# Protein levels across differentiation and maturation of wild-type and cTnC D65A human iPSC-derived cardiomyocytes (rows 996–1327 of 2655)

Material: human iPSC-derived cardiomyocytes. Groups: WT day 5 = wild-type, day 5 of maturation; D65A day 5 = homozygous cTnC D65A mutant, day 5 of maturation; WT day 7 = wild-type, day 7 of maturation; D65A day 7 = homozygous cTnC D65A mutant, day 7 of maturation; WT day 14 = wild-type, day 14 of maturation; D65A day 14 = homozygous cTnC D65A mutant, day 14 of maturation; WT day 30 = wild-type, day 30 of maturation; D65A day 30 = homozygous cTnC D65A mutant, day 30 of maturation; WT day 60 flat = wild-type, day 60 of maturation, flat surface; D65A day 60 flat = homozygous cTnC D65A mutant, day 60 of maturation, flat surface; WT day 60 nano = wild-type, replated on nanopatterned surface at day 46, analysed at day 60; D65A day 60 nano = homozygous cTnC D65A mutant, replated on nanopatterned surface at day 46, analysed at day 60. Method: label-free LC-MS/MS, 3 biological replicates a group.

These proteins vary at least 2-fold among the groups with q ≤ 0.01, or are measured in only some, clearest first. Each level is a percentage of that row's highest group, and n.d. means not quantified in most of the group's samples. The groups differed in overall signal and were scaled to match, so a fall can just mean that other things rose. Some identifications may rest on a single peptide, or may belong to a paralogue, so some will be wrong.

gene name,accession,WT day 5,D65A day 5,WT day 7,D65A day 7,WT day 14,D65A day 14,WT day 30,D65A day 30,WT day 60 flat,D65A day 60 flat,WT day 60 nano,D65A day 60 nano
NFKB1,P19838,14,13,10,26,46,64,39,69,62,100,65,75
B4GALT1,P15291,93,80,100,80,78,47,20,10,12,33,28,16
THUMPD1,Q9NXG2,24,100,12,46,29,28,2,4,32,6,26,38
MPV17,B5MCF8,5,10,5,5,22,67,60,25,100,50,62,77
CERCAM,Q5T4B2,7,n.d.,27,12,16,23,n.d.,71,n.d.,100,26,65
HECA,Q9UBI9,6,6,11,22,22,51,59,88,n.d.,100,28,16
RAP1GDS1,P52306,31,18,31,22,49,43,92,78,92,100,88,92
CYTH2,Q99418,93,61,94,100,32,30,43,39,9,25,34,32
NDUFB1,O75438,13,9,16,20,37,33,73,72,49,100,62,89
FAT1,Q14517,15,15,8,23,35,51,80,51,89,100,25,11
AMPH,P49418,14,24,n.d.,13,n.d.,10,n.d.,14,7,74,n.d.,100
XPO6,Q96QU8,67,37,100,52,28,33,9,19,10,26,26,13
PCYT1B,Q9Y5K3,58,41,100,42,37,32,8,54,43,35,8,13
SON,P18583,45,100,45,44,15,17,24,13,9,8,15,18
SLC1A5,M0QXM4,15,10,17,15,34,41,62,69,100,70,72,71
CBFB,A0A494C0A9,76,71,100,90,43,61,59,45,5,18,24,26
SQOR,Q9Y6N5,5,6,n.d.,n.d.,4,37,6,12,100,15,89,65
C8orf82,Q6P1X6,19,15,22,18,29,34,64,72,91,74,100,73
CDC42BPA,Q5VT25,13,n.d.,n.d.,6,9,30,22,30,49,100,59,92
STARD10,F5H8G1,6,13,36,18,100,37,12,24,38,16,14,34
BOD1L1,Q8NFC6,95,100,46,n.d.,n.d.,11,8,n.d.,n.d.,n.d.,12,5
RRP9,O43818,100,83,26,41,48,50,6,14,13,35,47,47
UGT3A1,Q6NUS8,n.d.,4,100,21,15,n.d.,n.d.,14,n.d.,n.d.,17,n.d.
MACROD1,Q9BQ69,19,13,16,13,34,37,32,38,100,49,58,34
CDC42EP3,Q9UKI2,9,3,16,12,7,14,78,40,83,26,100,51
NOSIP,A0A075B6F9,61,100,20,80,23,21,8,7,12,7,17,11
NDUFS6,O75380,25,17,33,25,31,67,88,86,100,52,100,91
DHX33,Q9H6R0,100,68,89,86,46,77,21,29,10,7,34,16
FLRT3,Q9NZU0,28,8,100,8,41,17,3,7,4,13,4,7
IK,Q13123,68,100,41,60,36,12,18,19,15,21,7,13
PHF14,O94880,53,100,46,48,41,21,8,21,21,19,17,15
COL6A2,P12110,93,65,98,100,79,59,18,16,31,31,36,11
PPP1R10,Q96QC0,61,100,86,53,44,40,20,29,10,24,25,25
MYH7B,A7E2Y1,n.d.,n.d.,n.d.,n.d.,5,n.d.,45,8,100,63,22,n.d.
MGMT,B4DEE8,72,100,20,57,55,14,21,19,n.d.,7,n.d.,11
VRTN,Q9H8Y1,100,64,51,17,22,25,32,22,14,10,19,13
JMJD7,P0C870,18,15,27,11,37,70,93,100,82,72,64,62
ATP2B4,P23634,19,18,23,19,33,36,100,57,98,46,72,50
SHKBP1,M0R0S1,71,68,100,68,51,24,19,25,7,30,25,24
RRS1,Q15050,80,100,57,74,34,43,23,33,14,20,9,19
NDUFA9,Q16795,15,16,16,27,38,40,75,55,100,61,70,80
ATP5PO,P48047,17,10,19,16,34,41,62,66,100,71,77,72
SLX9,Q9NSI2,97,91,100,70,30,29,14,39,15,15,9,5
ATP5PD,O75947,15,15,22,17,29,38,73,59,100,44,93,80
AXL,P30530,38,78,34,100,69,17,14,n.d.,36,5,43,10
ARID1B,A0A3F2YNW7,100,59,93,40,25,13,19,21,6,10,25,8
BICD2,Q8TD16,20,6,34,31,30,44,46,63,53,100,93,90
CYP26A1,O43174,100,47,37,n.d.,7,46,33,38,58,6,16,17
DLST,P36957,23,18,17,19,36,32,50,46,100,46,57,52
ACAA1,P09110,14,18,16,24,100,67,92,69,67,69,73,91
PEA15,Q15121,19,14,24,22,44,32,71,68,53,84,100,90
PTGR2,Q8N8N7,13,12,14,10,19,41,77,68,100,58,53,56
GRAMD4,Q6IC98,4,n.d.,7,11,7,100,76,13,n.d.,n.d.,13,n.d.
CD74,P04233,20,21,100,25,22,18,5,8,n.d.,n.d.,9,n.d.
SCD,O00767,72,32,91,100,33,15,5,15,18,16,27,25
ADGRL2,A0A6I8PRM6,85,100,70,94,33,50,29,10,33,5,18,10
LDLR,J3KMZ9,66,100,71,77,26,44,4,46,55,57,87,70
CASP2,P42575,24,100,49,39,9,24,3,17,10,19,21,14
RELN,J3KQ66,14,4,52,24,16,59,76,44,100,93,81,44
TIPIN,H3BU04,100,88,48,48,25,15,10,11,10,n.d.,n.d.,n.d.
FSCN1,Q16658,99,100,98,79,74,60,57,51,18,24,60,39
CHD7,Q9P2D1,96,100,47,72,21,27,12,7,14,n.d.,5,14
HACL1,Q9UJ83,40,30,64,22,4,26,n.d.,4,86,100,5,19
SERPINI1,Q99574,18,8,64,58,43,100,23,36,36,33,38,19
ETFRF1,Q6IPR1,5,4,4,3,11,12,14,10,100,22,25,10
RFC4,P35249,94,100,90,83,67,51,28,20,24,17,34,21
BAZ1B,Q9UIG0,93,96,76,100,40,36,9,13,18,21,11,9
NBN,O60934,100,70,62,41,35,19,21,14,11,22,8,9
SNRPB2,P08579,66,73,73,45,72,52,23,48,8,100,43,46
ECI1,P42126,19,17,21,20,43,51,48,58,100,58,87,62
KIDINS220,E9PH70,7,19,13,29,45,87,79,100,60,50,85,47
SAR1B,D6R9R5,18,8,24,38,42,52,59,59,69,100,50,62
FBXO2,Q9UK22,30,32,12,19,100,52,46,12,12,4,37,23
UBE2C,O00762,100,53,75,43,28,28,13,6,32,9,17,8
CTBP2,P56545,100,56,77,57,64,54,15,29,14,28,15,12
ANKRD13A,Q8IZ07,12,8,26,24,20,21,100,89,35,21,73,73
TMA16,H0Y9X1,100,77,30,53,35,19,13,17,8,19,3,4
SLC38A10,H0YF92,6,8,4,9,22,14,78,22,100,23,22,33
WIPI1,Q5MNZ9,12,9,15,12,25,20,71,91,46,100,51,52
MED23,Q9ULK4,57,52,100,61,57,33,4,36,n.d.,48,18,24
MAPK1,P28482,26,18,33,35,64,53,100,59,94,96,80,49
ZNF574,Q6ZN55,86,100,72,7,9,14,12,n.d.,n.d.,n.d.,6,n.d.
SUCLA2,A0A2R8Y6Y7,16,22,11,28,49,56,57,42,100,80,73,88
GNA11,P29992,22,20,36,23,43,57,62,74,91,100,93,78
HID1,Q8IV36,13,7,18,40,44,70,21,61,91,100,76,55
POLD2,P49005,96,100,76,57,30,36,16,11,17,12,9,8
ARFGAP3,Q9NP61,49,39,72,69,53,46,6,46,100,11,55,61
NSMCE3,Q96MG7,43,100,49,44,23,n.d.,n.d.,n.d.,n.d.,n.d.,8,n.d.
CLYBL,Q8N0X4,11,16,10,12,33,54,65,62,100,51,50,50
DLD,E9PEX6,17,19,21,30,44,48,58,50,100,54,76,71
HLA-B,P01889,87,68,100,29,7,46,43,43,66,31,n.d.,50
MTFMT,Q96DP5,5,n.d.,6,n.d.,7,13,n.d.,7,100,19,11,23
VRK3,Q8IV63,16,100,10,61,13,n.d.,n.d.,4,n.d.,n.d.,n.d.,n.d.
PNP,P00491,100,93,58,57,61,23,15,17,24,40,15,45
AFAP1,Q8N556,11,12,17,n.d.,29,15,6,25,9,96,27,100
TOMM34,Q15785,96,100,50,78,48,27,36,30,28,7,29,21
WDR4,P57081,100,24,73,65,44,53,14,19,n.d.,10,13,n.d.
VCL,P18206,25,21,27,45,33,55,66,58,94,83,91,100
MOCS2,O96007,4,34,10,55,23,70,86,68,92,65,74,100
MRFAP1,Q9Y605,100,93,86,37,24,12,22,20,13,10,25,23
NAT10,Q9H0A0,100,83,96,69,84,73,10,29,39,28,47,20
SCLY,Q96I15,73,100,47,63,41,28,9,54,15,53,5,40
GPC3,P51654,15,6,42,25,100,53,n.d.,n.d.,n.d.,n.d.,n.d.,n.d.
ARPC4,P59998,37,19,40,28,54,44,48,71,67,100,65,77
ITM2B,A0A3B3IUC0,11,8,21,18,28,25,54,59,100,60,57,49
BUB1,O43683,100,75,49,55,n.d.,6,n.d.,n.d.,n.d.,n.d.,n.d.,n.d.
CAPN3,F8W8F5,n.d.,n.d.,3,3,51,100,5,6,n.d.,n.d.,6,n.d.
ALPK3,Q96L96,14,17,19,17,9,52,65,42,100,10,40,35
ARVCF,C9JJX6,8,7,10,9,9,22,99,20,100,24,48,27
KRI1,A0A494C108,100,68,56,28,14,12,20,18,15,n.d.,11,11
TYMS,P04818,11,100,20,21,n.d.,3,12,n.d.,21,17,n.d.,6
NASP,P49321,71,100,69,42,21,22,31,21,44,31,21,41
GALNT12,Q8IXK2,94,86,100,39,32,34,9,n.d.,12,13,n.d.,8
ME2,P23368,18,18,27,27,45,59,38,49,83,63,100,96
UTP6,Q9NYH9,100,98,82,71,60,62,7,38,11,37,17,12
NUFIP2,Q7Z417,29,80,27,51,23,25,30,12,n.d.,6,36,100
ISOC1,Q96CN7,27,11,38,26,42,64,32,67,70,100,70,71
LRP2,P98164,95,55,100,83,45,45,n.d.,n.d.,43,5,61,11
NOC2L,Q9Y3T9,32,100,37,24,20,27,9,18,14,11,13,5
MAD1L1,Q9Y6D9,76,100,78,78,49,43,18,34,31,23,13,45
ADCK1,Q86TW2,7,3,10,12,12,31,18,26,29,25,100,14
TXLNA,P40222,100,78,95,95,61,67,47,54,13,38,44,45
LSM14B,Q9BX40,62,100,47,39,15,13,n.d.,10,n.d.,23,9,30
DGKA,P23743,18,5,30,7,32,43,35,72,36,100,89,91
EXOSC7,Q15024,84,100,83,75,48,44,31,24,17,11,21,24
PDCD11,Q14690,77,62,100,72,63,50,26,28,16,23,21,10
PARVA,Q9NVD7,20,11,21,22,37,40,38,36,53,100,64,83
HAT1,O14929,100,99,98,85,40,49,31,26,22,28,26,20
MASTL,Q96GX5,11,8,14,15,20,41,100,43,61,32,82,16
IVNS1ABP,Q9Y6Y0,61,28,100,40,58,46,13,30,6,18,32,36
ERBIN,Q96RT1,10,15,13,10,50,53,70,62,53,71,82,100
COX6C,P09669,n.d.,n.d.,9,29,9,24,n.d.,35,100,n.d.,63,43
CSTF3,Q12996,76,82,100,49,33,19,45,38,19,20,31,22
FAM114A1,Q8IWE2,16,43,36,46,100,64,68,50,62,73,68,98
RAP2B,P61225,54,100,25,32,41,27,22,13,38,4,15,11
WNT11,O96014,n.d.,n.d.,23,3,7,100,34,24,77,24,30,21
ADSS2,P30520,88,100,53,73,49,23,26,30,17,22,19,21
PPAT,Q06203,87,100,56,69,54,57,24,33,8,6,9,12
GBP2,P32456,n.d.,n.d.,17,7,88,73,72,86,32,41,100,62
CPT2,P23786,16,15,20,26,45,57,47,78,100,56,66,65
CNN3,Q15417,76,62,95,100,76,40,26,15,23,53,40,58
ROR1,A0A0A0MTJ5,33,100,24,32,18,13,14,8,40,33,32,38
MMAA,Q8IVH4,6,33,9,8,13,48,49,100,90,100,83,92
MT-CO2,P00403,20,24,28,22,38,57,67,68,89,73,100,76
NCOA7,Q8NI08,9,7,15,30,n.d.,11,14,25,10,63,32,100
WDR75,Q8IWA0,86,100,41,76,61,25,6,10,29,12,5,35
ZMYND8,A0A087WYS3,100,70,46,46,46,33,12,14,10,19,16,13
BMP5,P22003,15,7,6,13,18,57,80,76,100,94,88,41
DNMT3B,Q9UBC3,100,68,60,32,43,45,34,16,37,29,30,9
GTPBP4,Q9BZE4,100,56,80,53,49,47,27,38,21,35,26,20
RFC2,P35250,70,100,57,66,45,39,19,16,24,28,20,12
YEATS4,O95619,100,69,61,56,38,24,16,19,20,21,16,19
SIL1,Q9H173,13,8,31,13,20,31,40,100,30,47,33,67
COQ8A,Q8NI60,26,14,24,16,30,59,53,79,98,88,95,100
RBBP5,Q15291,83,67,100,60,54,53,17,30,33,19,39,12
KATNAL1,Q9BW62,5,35,31,48,59,16,64,100,86,87,56,84
POLR2G,P62487,100,75,60,67,50,36,83,17,10,51,28,16
MYPN,A0A087WX60,9,n.d.,n.d.,n.d.,n.d.,30,92,41,80,28,73,100
CEP76,K7EII2,100,80,69,33,12,15,92,75,n.d.,18,52,27
NDUFAF6,A0A075B6P0,19,12,11,15,36,41,48,73,84,100,47,60
RNGTT,O60942,74,100,46,86,30,31,17,14,16,13,7,13
SLC27A3,X6R3N0,57,44,100,52,76,74,22,16,14,24,29,7
FANCD2,Q9BXW9,79,100,68,85,13,12,n.d.,7,7,n.d.,25,21
GUK1,B1ANH2,17,29,32,30,46,48,68,41,72,100,56,52
RRP1,P56182,99,58,100,44,38,31,21,32,10,38,16,8
COPS7A,F5GYF7,17,15,22,11,15,52,67,84,53,61,100,62
HEXA,P06865,45,21,39,23,45,46,87,76,56,67,75,100
ANKS1A,A0A3B3ISP1,46,79,54,39,100,39,5,18,11,26,15,14
COQ6,Q9Y2Z9,7,11,9,4,18,14,52,48,100,39,86,55
ATP13A3,Q9H7F0,21,14,18,24,33,35,100,74,75,92,58,96
HEATR3,Q7Z4Q2,76,76,100,88,47,32,42,74,16,16,7,32
AATF,Q9NY61,100,84,85,63,60,44,23,20,20,24,15,19
CCDC97,Q96F63,71,38,100,48,17,13,15,12,16,7,18,7
NDEL1,A6NIZ0,20,5,23,21,19,45,76,32,100,46,70,n.d.
PTRH1,A0A096LP22,18,11,23,14,22,78,68,100,45,64,82,82
BRD1,O95696,52,51,100,42,33,36,14,20,23,21,13,11
EIF4ENIF1,B1AKL4,82,100,70,n.d.,n.d.,30,n.d.,9,8,n.d.,n.d.,n.d.
RTF1,Q92541,78,100,80,79,51,37,26,27,33,10,33,29
P4HA2,O15460,10,11,16,39,91,77,39,43,26,100,64,68
PPP1R14A,Q96A00,7,6,8,9,17,15,32,26,39,100,47,86
CTSA,P10619,17,17,17,12,18,9,39,100,30,43,54,91
CSTF2T,Q9H0L4,35,100,43,17,12,24,18,15,6,6,26,10
C1GALT1,Q9NS00,84,100,56,90,32,35,15,4,23,12,27,26
ZW10,O43264,100,75,79,65,73,63,51,53,6,10,10,12
PNPLA8,Q9NP80,11,14,7,9,7,38,20,45,53,49,29,100
ADHFE1,Q8IWW8,24,8,38,20,18,68,54,63,92,77,100,54
WRN,Q14191,100,59,73,35,48,48,14,16,14,20,16,n.d.
RMDN1,Q96DB5,13,16,12,17,29,29,71,57,100,60,64,69
IWS1,Q96ST2,75,100,59,86,30,37,28,36,22,21,16,25
SCAF11,Q99590,95,100,92,72,47,34,18,44,10,29,34,14
SDHC,Q99643,23,10,28,24,57,58,90,48,67,100,56,61
SSH3,Q8TE77,39,12,60,24,81,79,100,88,34,46,100,60
ENTPD1,P49961,n.d.,n.d.,13,6,20,n.d.,n.d.,13,15,100,15,40
TTK,P33981,48,47,31,19,12,5,100,81,60,20,93,94
SLC4A1AP,Q9BWU0,52,100,59,83,11,15,n.d.,15,7,6,6,12
TXNRD1,F8W809,19,12,47,28,32,46,71,86,31,56,100,77
PYCR3,Q53H96,30,100,21,45,14,n.d.,6,n.d.,n.d.,n.d.,n.d.,5
RIOK1,Q9BRS2,54,100,44,55,23,29,14,21,12,27,14,13
QTRT2,Q9H974,62,100,38,70,33,15,6,20,21,20,6,25
SLC27A1,Q6PCB7,16,14,21,20,64,72,65,41,85,100,42,46
PUM1,Q5T1Z8,100,85,66,60,50,38,32,28,22,32,23,26
SDAD1,Q9NVU7,100,61,81,72,47,66,8,38,39,27,93,6
WDR74,Q6RFH5,70,38,100,49,34,42,14,22,n.d.,10,15,13
NOP2,P46087,31,100,26,43,34,21,10,21,9,11,12,13
ABR,Q12979,13,38,17,41,36,34,63,58,97,96,70,100
CNOT3,O75175,18,100,30,63,18,20,11,16,12,20,22,17
SERPINB9,P50453,100,72,69,56,60,55,24,29,24,30,36,26
EFHD1,Q9BUP0,6,19,38,21,75,89,39,65,79,85,40,100
CHTF18,A0A0D9SF58,95,100,66,70,46,29,12,21,20,11,9,14
SLC25A51,Q9H1U9,n.d.,10,11,15,18,n.d.,n.d.,44,66,100,82,77
CHEK2,O96017,100,68,45,51,36,28,5,26,15,24,13,19
MICOS13,A0A140TA86,13,12,22,17,30,66,63,53,98,57,100,53
FLOT1,O75955,31,25,29,33,48,65,82,62,100,77,54,58
SDHB,P21912,11,25,24,30,59,65,62,61,100,26,84,55
PHLDB1,Q86UU1,18,n.d.,28,15,26,n.d.,97,77,47,100,94,77
TSEN54,A0A7P0Z413,100,69,79,69,46,36,35,19,n.d.,34,14,11
GSTT1,P30711,9,17,8,6,11,10,63,42,100,38,28,48
PDK2,Q15119,7,12,10,10,11,17,7,87,78,100,15,33
CLPB,Q9H078,15,12,18,13,25,41,41,66,51,54,100,80
SORD,Q00796,21,57,20,27,36,42,100,82,65,41,46,82
UBR4,Q5T4S7,30,22,21,27,32,44,27,38,41,100,34,57
PPWD1,Q96BP3,47,100,36,67,32,22,13,21,21,18,15,13
NAXD,A0A7P0T906,9,26,15,27,44,47,57,78,100,80,81,87
IQGAP3,F2Z2E2,100,92,67,57,9,22,45,20,57,28,12,10
EPM2AIP1,Q7L775,24,48,27,39,37,46,98,96,97,100,69,96
GABPB1,Q06547,100,100,73,86,72,37,26,22,32,36,20,17
DARS2,Q6PI48,31,14,32,15,14,65,46,53,89,35,71,100
SIRPA,P78324,n.d.,n.d.,n.d.,n.d.,n.d.,n.d.,100,31,47,10,68,37
PDLIM4,P50479,11,17,18,9,44,31,64,12,85,34,100,70
RTF2,A2A2L5,100,88,89,99,49,29,11,38,18,34,32,32
MTREX,P42285,100,85,86,88,51,43,38,32,27,39,35,26
JCAD,Q9P266,70,100,39,56,14,6,39,39,14,38,30,n.d.
WDR33,Q9C0J8,100,80,77,76,48,35,25,27,23,23,29,22
PLCD3,Q8N3E9,9,20,23,9,17,44,100,79,54,66,44,76
RDH14,Q9HBH5,10,32,29,13,20,38,73,46,89,77,80,100
CNN2,B4DDF4,69,89,52,100,63,44,12,25,25,58,22,49
GM2A,P17900,6,4,10,5,6,10,14,100,10,12,84,33
RBM38,Q9H0Z9,25,21,37,64,17,35,85,100,22,32,42,52
PRC1,O43663,100,66,26,60,51,14,n.d.,n.d.,n.d.,9,48,10
TMEM256-PLSCR3,K7ERE1,37,27,26,23,57,79,83,64,100,100,92,98
XPNPEP3,Q9NQH7,18,8,8,10,32,33,62,47,58,62,52,100
SNX16,E5RH07,20,10,12,12,14,23,100,95,75,46,89,60
MARCHF5,Q9NX47,20,25,17,31,64,79,57,80,76,100,85,73
RABEP2,Q9H5N1,13,24,19,26,24,28,100,65,55,43,55,64
FZD1,Q9UP38,9,n.d.,n.d.,n.d.,n.d.,n.d.,14,49,100,64,50,58
KIF1A,A0A3B3ITE5,100,55,56,27,78,27,12,29,4,21,23,33
NOP14,P78316,77,84,47,100,72,97,n.d.,75,28,32,9,9
TSPAN6,O43657,9,100,3,43,12,4,n.d.,3,12,6,n.d.,8
CERS2,Q5SZE1,47,52,82,37,100,78,30,15,14,28,47,30
PITRM1,A0A7I2V5H2,27,22,24,23,46,100,64,59,96,76,93,73
NDC1,Q9BTX1,93,62,100,45,35,75,18,23,17,22,18,12
CDA,P32320,100,91,27,14,n.d.,n.d.,n.d.,n.d.,n.d.,n.d.,n.d.,n.d.
TKFC,Q3LXA3,60,100,58,62,57,53,25,51,13,31,45,23
DCLK1,O15075,3,10,4,n.d.,5,5,n.d.,6,n.d.,100,10,47
MYO1B,E9PDF6,22,23,29,37,58,57,87,49,100,42,67,39
BCR,P11274,73,100,71,48,24,24,31,11,22,21,19,13
AFTPH,Q6ULP2,100,68,59,82,92,33,n.d.,n.d.,7,27,n.d.,20
CHST12,Q9NRB3,12,15,25,15,38,30,21,59,100,80,32,13
CLIC3,O95833,51,n.d.,56,32,100,13,11,5,11,n.d.,37,9
PSIP1,O75475,92,55,100,50,32,26,32,21,19,27,22,16
LPCAT1,Q8NF37,83,55,90,60,100,85,10,25,15,31,15,12
LSG1,Q9H089,86,66,100,55,50,48,8,19,14,17,41,11
PHKB,Q93100,14,27,24,27,30,50,60,100,50,76,41,47
RFC1,P35251,71,100,36,42,21,15,10,30,18,36,16,10
NIT2,Q9NQR4,24,16,25,17,32,34,74,67,100,64,50,72
ALG5,A0A7P0T9X2,17,100,36,25,73,39,5,23,56,41,11,11
LMNTD2,Q8IXW0,100,61,83,30,15,22,29,20,11,14,32,22
SPIN1,Q9Y657,87,100,82,72,48,32,13,34,18,34,22,45
GNL3,Q9BVP2,79,100,60,85,66,38,24,19,66,45,9,19
SPTBN2,O15020,85,86,100,92,82,70,n.d.,12,13,12,68,6
PGM1,P36871,24,29,34,34,47,51,100,99,99,45,85,96
SRP14,P37108,91,61,100,32,42,36,40,21,32,11,30,22
GLUD2,P49448,15,20,95,56,100,37,17,19,34,21,24,33
TNKS1BP1,Q9C0C2,100,94,73,53,68,45,88,40,11,13,45,37
NUP98,P52948,75,100,84,61,51,51,61,38,59,22,38,28
PTPN14,Q15678,83,100,34,n.d.,n.d.,n.d.,n.d.,6,n.d.,n.d.,n.d.,n.d.
ANLN,Q9NQW6,100,60,36,48,26,17,15,4,18,16,21,23
ADAR,P55265,29,100,19,51,29,7,26,6,18,19,13,7
RNF185,A9X3U0,14,11,29,17,22,87,37,95,n.d.,100,56,60
RAB12,A0A3B3ITT1,10,16,13,40,40,60,76,51,100,92,68,55
RAB25,P57735,47,18,36,13,100,56,n.d.,n.d.,n.d.,7,n.d.,n.d.
ARHGEF17,Q96PE2,14,19,22,33,24,31,56,63,61,70,100,80
LPIN1,Q14693,45,30,91,57,100,36,53,26,8,21,31,52
TRAF3IP1,Q8TDR0,78,52,100,42,30,77,11,20,n.d.,22,n.d.,8
HEATR1,Q9H583,100,24,55,19,43,37,15,8,8,12,9,5
GULP1,Q9UBP9,100,86,99,79,56,37,26,35,21,23,18,16
TOM1,O60784,22,19,19,18,25,28,85,65,100,85,52,85
KHDRBS3,O75525,65,24,100,23,40,48,10,8,n.d.,25,19,9
MAPDA,Q6DHV7,11,n.d.,18,n.d.,21,21,100,55,n.d.,46,78,56
OGFOD1,Q8N543,85,90,100,80,88,52,56,43,33,17,47,20
MVK,Q03426,12,34,19,48,36,45,31,33,37,49,72,100
GRHPR,Q9UBQ7,25,34,23,36,44,48,100,65,92,69,73,75
EIF2S2,P20042,66,61,71,42,31,50,70,45,100,10,59,72
POU2F1,P14859,100,95,100,79,61,56,24,33,10,18,26,9
SULT1A1,P50225,29,23,28,25,35,41,100,78,63,56,54,97
PCF11,O94913,52,100,54,74,20,21,10,18,n.d.,n.d.,9,14
SLC12A4,Q9UP95,7,6,45,14,31,23,92,87,73,42,100,27
HSDL1,Q3SXM5,23,21,25,31,55,72,63,54,100,53,77,48
PRPF39,Q86UA1,41,100,22,61,18,21,15,21,24,14,12,9
CTIF,O43310,n.d.,n.d.,14,18,26,57,36,59,40,100,74,66
ANTXR1,Q9H6X2,13,11,14,17,21,28,13,41,22,100,28,67
YTHDC2,Q9H6S0,100,89,84,60,58,33,16,34,27,55,50,66
BDH2,Q9BUT1,11,11,27,14,47,67,28,78,45,100,46,73
MCU,Q8NE86,27,17,22,23,53,50,20,26,37,100,39,71
GLRX2,Q9NS18,24,17,7,15,7,21,88,10,100,32,71,40
DHRS1,Q96LJ7,32,10,100,21,42,85,45,62,79,43,51,71
CETN2,P41208,90,100,57,93,31,30,32,26,21,17,26,34
MRPS25,P82663,29,38,9,42,34,92,62,51,78,24,72,100
GK,P32189,32,34,22,29,8,62,9,32,92,100,54,99
NOP9,Q86U38,56,69,100,75,49,76,16,39,30,57,25,15
RBM20,Q5T481,n.d.,6,22,28,17,57,80,50,100,53,33,75
CPOX,P36551,27,20,30,25,72,74,77,58,100,78,75,95
PEAK1,Q9H792,13,14,27,21,31,n.d.,68,37,43,44,100,73
MEF2C,Q06413,12,48,64,100,37,41,n.d.,16,57,5,23,n.d.
RHOC,Q5JR08,26,23,26,40,80,91,60,53,81,100,98,72
KHSRP,Q92945,37,100,18,81,24,18,13,15,19,15,9,20
MYL12B,O14950,29,20,35,27,65,24,14,21,15,100,31,43
NDUFAF4,Q9P032,30,23,34,38,74,77,68,100,96,75,79,65
THG1L,Q9NWX6,69,100,87,54,32,32,37,20,n.d.,24,26,4
ARL6IP4,F8WCT1,28,100,21,49,11,7,12,12,15,15,6,9
PPME1,Q9Y570,39,100,69,55,53,45,80,32,41,12,63,42
HNRNPA1,A0A7I2V3R8,100,96,97,77,64,41,37,39,31,36,24,29
PPM1H,Q9ULR3,100,70,85,51,35,23,15,29,15,13,26,19
GSDME,O60443,26,10,38,23,42,43,42,47,32,100,31,88
CACHD1,Q5VU97,22,16,10,7,36,50,100,91,65,53,56,65
NAGLU,P54802,41,19,40,29,47,44,32,87,10,100,60,83
MTAP,Q13126,83,100,44,52,53,27,20,37,11,28,14,29
ECHS1,P30084,24,20,31,26,43,48,67,57,100,53,83,58
KRT8,P05787,42,63,31,100,48,19,10,8,12,18,22,17
IMP3,Q9NV31,81,97,44,100,51,31,6,23,18,26,6,15
PSMD9,F5H5V4,9,100,n.d.,36,n.d.,17,24,11,53,n.d.,9,57
ABRACL,Q9P1F3,100,86,82,76,74,47,36,40,25,31,52,34